**Lipid levels in gonadal white adipose tissue of sham-operated and gonadectomized male and female mice on a high-fat diet**

C57BL/6J mice were castrated, ovariectomized or sham-operated at 3–4 weeks of age. From 6 weeks of age they ate a high-fat diet, with 60% of calories from fat, for 16 weeks, and then the gonadal white fat pad was taken for untargeted lipidomics in positive ion mode. Removing the gonads takes away the main source of sex steroids, which is testosterone in males and estradiol in females. Sex steroids shape how visceral fat stores lipid and how inflamed it becomes in obesity.

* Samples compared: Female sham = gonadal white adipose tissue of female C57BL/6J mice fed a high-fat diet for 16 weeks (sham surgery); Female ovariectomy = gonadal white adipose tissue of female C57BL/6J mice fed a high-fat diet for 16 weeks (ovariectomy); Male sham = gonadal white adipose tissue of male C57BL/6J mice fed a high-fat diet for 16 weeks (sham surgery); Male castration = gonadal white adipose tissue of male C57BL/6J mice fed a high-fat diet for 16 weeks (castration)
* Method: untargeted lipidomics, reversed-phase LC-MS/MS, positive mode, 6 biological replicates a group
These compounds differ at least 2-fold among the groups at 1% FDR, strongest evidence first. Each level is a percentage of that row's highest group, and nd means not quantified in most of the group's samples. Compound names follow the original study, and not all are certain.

* TG 40:1 | Female sham = 100, Female ovariectomy = 46, Male sham = 6, Male castration = 5
* TG 42:2 | Female sham = 100, Female ovariectomy = 54, Male sham = 8, Male castration = 6
* TG 36:0 | Female sham = 100, Female ovariectomy = 51, Male sham = 9, Male castration = 7
* DG 33:3 | Female sham = 9, Female ovariectomy = 28, Male sham = 100, Male castration = 42
* TG 44:3 | Female sham = 100, Female ovariectomy = 79, Male sham = 21, Male castration = 10
* DG 42:7 | Female sham = 17, Female ovariectomy = 47, Male sham = 100, Male castration = 46
* TG 46:4 | Female sham = 100, Female ovariectomy = 80, Male sham = 23, Male castration = 9
* PE 35:2 | Female sham = 17, Female ovariectomy = 38, Male sham = 100, Male castration = 75
* Cer 34:1;O2 | Female sham = 22, Female ovariectomy = 33, Male sham = 80, Male castration = 100
* TG 30:0 | Female sham = 100, Female ovariectomy = 70, Male sham = 30, Male castration = 20
* TG 42:1 | Female sham = 100, Female ovariectomy = 81, Male sham = 22, Male castration = 20
* DG 34:5 | Female sham = 21, Female ovariectomy = 44, Male sham = 100, Male castration = 67
* PC O-34:2 | Female sham = 16, Female ovariectomy = 31, Male sham = 85, Male castration = 100
* PE 34:1 | Female sham = 17, Female ovariectomy = 38, Male sham = 93, Male castration = 100
* DG 31:2 | Female sham = 22, Female ovariectomy = 44, Male sham = 100, Male castration = 27
* PE O-36:5 | Female sham = 19, Female ovariectomy = 26, Male sham = 81, Male castration = 100
* TG 44:2 | Female sham = 100, Female ovariectomy = 98, Male sham = 36, Male castration = 20
* TG 48:5 | Female sham = 100, Female ovariectomy = 85, Male sham = 29, Male castration = 16
* TG O-32:0 | Female sham = 17, Female ovariectomy = 42, Male sham = 100, Male castration = 56
* TG 46:3 | Female sham = 100, Female ovariectomy = 99, Male sham = 48, Male castration = 18
* DG 36:6 | Female sham = 21, Female ovariectomy = 41, Male sham = 92, Male castration = 100
* DG 40:9 | Female sham = 21, Female ovariectomy = 39, Male sham = 72, Male castration = 100
* PC 36:4 | Female sham = 19, Female ovariectomy = 38, Male sham = 93, Male castration = 100
* TG 54:8 | Female sham = 99, Female ovariectomy = 100, Male sham = 27, Male castration = 24
* DG 32:3 | Female sham = 30, Female ovariectomy = 51, Male sham = 100, Male castration = 56
* PC 35:1 | Female sham = 25, Female ovariectomy = 47, Male sham = 100, Male castration = 87
* TG O-34:0 | Female sham = 32, Female ovariectomy = 46, Male sham = 100, Male castration = 36
* PE 36:2 | Female sham = 27, Female ovariectomy = 30, Male sham = 87, Male castration = 100
* DG 42:10 | Female sham = 23, Female ovariectomy = 65, Male sham = 100, Male castration = 73
* TG 58:11 | Female sham = 98, Female ovariectomy = 100, Male sham = 41, Male castration = 28
* DG 34:4 | Female sham = 29, Female ovariectomy = 44, Male sham = 100, Male castration = 51
* DG 36:1 | Female sham = 31, Female ovariectomy = 56, Male sham = 59, Male castration = 100
* Cer 36:2;O2 | Female sham = 28, Female ovariectomy = 29, Male sham = 100, Male castration = 43
* PE 36:5 | Female sham = 100, Female ovariectomy = 31, Male sham = 44, Male castration = 42
* TG 48:4 | Female sham = 93, Female ovariectomy = 100, Male sham = 57, Male castration = 26
* TG 50:6 | Female sham = 100, Female ovariectomy = 92, Male sham = 42, Male castration = 27
* TG 60:1 | Female sham = 100, Female ovariectomy = 80, Male sham = 69, Male castration = 35
* TG 45:3 | Female sham = 100, Female ovariectomy = 85, Male sham = 35, Male castration = 33
* DG 40:8 | Female sham = 30, Female ovariectomy = 61, Male sham = 100, Male castration = 66
* DG 38:7 | Female sham = 27, Female ovariectomy = 42, Male sham = 100, Male castration = 50
* TG 43:2 | Female sham = 100, Female ovariectomy = 98, Male sham = 31, Male castration = 39
* PC 32:2 | Female sham = 31, Female ovariectomy = 74, Male sham = 100, Male castration = 77
* TG 42:0 | Female sham = 100, Female ovariectomy = 85, Male sham = 35, Male castration = 56
* PE 36:3 | Female sham = 68, Female ovariectomy = 32, Male sham = 100, Male castration = 54
* PC 32:0 | Female sham = 35, Female ovariectomy = 56, Male sham = 94, Male castration = 100
* PE 38:4 | Female sham = 29, Female ovariectomy = 42, Male sham = 78, Male castration = 100
* TG 48:1 | Female sham = 100, Female ovariectomy = 44, Male sham = 36, Male castration = 42
* PC 30:0 | Female sham = 35, Female ovariectomy = 72, Male sham = 84, Male castration = 100
* PE O-40:6 | Female sham = 36, Female ovariectomy = 49, Male sham = 84, Male castration = 100
* TG 52:7 | Female sham = 100, Female ovariectomy = 100, Male sham = 53, Male castration = 38
* TG 58:3 | Female sham = 59, Female ovariectomy = 76, Male sham = 100, Male castration = 43
* PC 38:5 | Female sham = 40, Female ovariectomy = 60, Male sham = 86, Male castration = 100
* PE 34:2 | Female sham = 79, Female ovariectomy = 42, Male sham = 100, Male castration = 74
* TG 58:10 | Female sham = 90, Female ovariectomy = 100, Male sham = 49, Male castration = 87

Short- and medium-chain triacylglycerols, roughly TG 30:0 to TG 48:5, are highest in sham females, intermediate after ovariectomy and lowest in both male groups. Diacylglycerols, phosphatidylethanolamines, phosphatidylcholines, ether phospholipids and ceramide Cer 34:1;O2 mostly peak in males, whether sham or castrated. The gonadal fat pad lies by the epididymis in males and by the ovary and uterus in females, so part of the sex difference may come from the depots themselves as well as from hormones.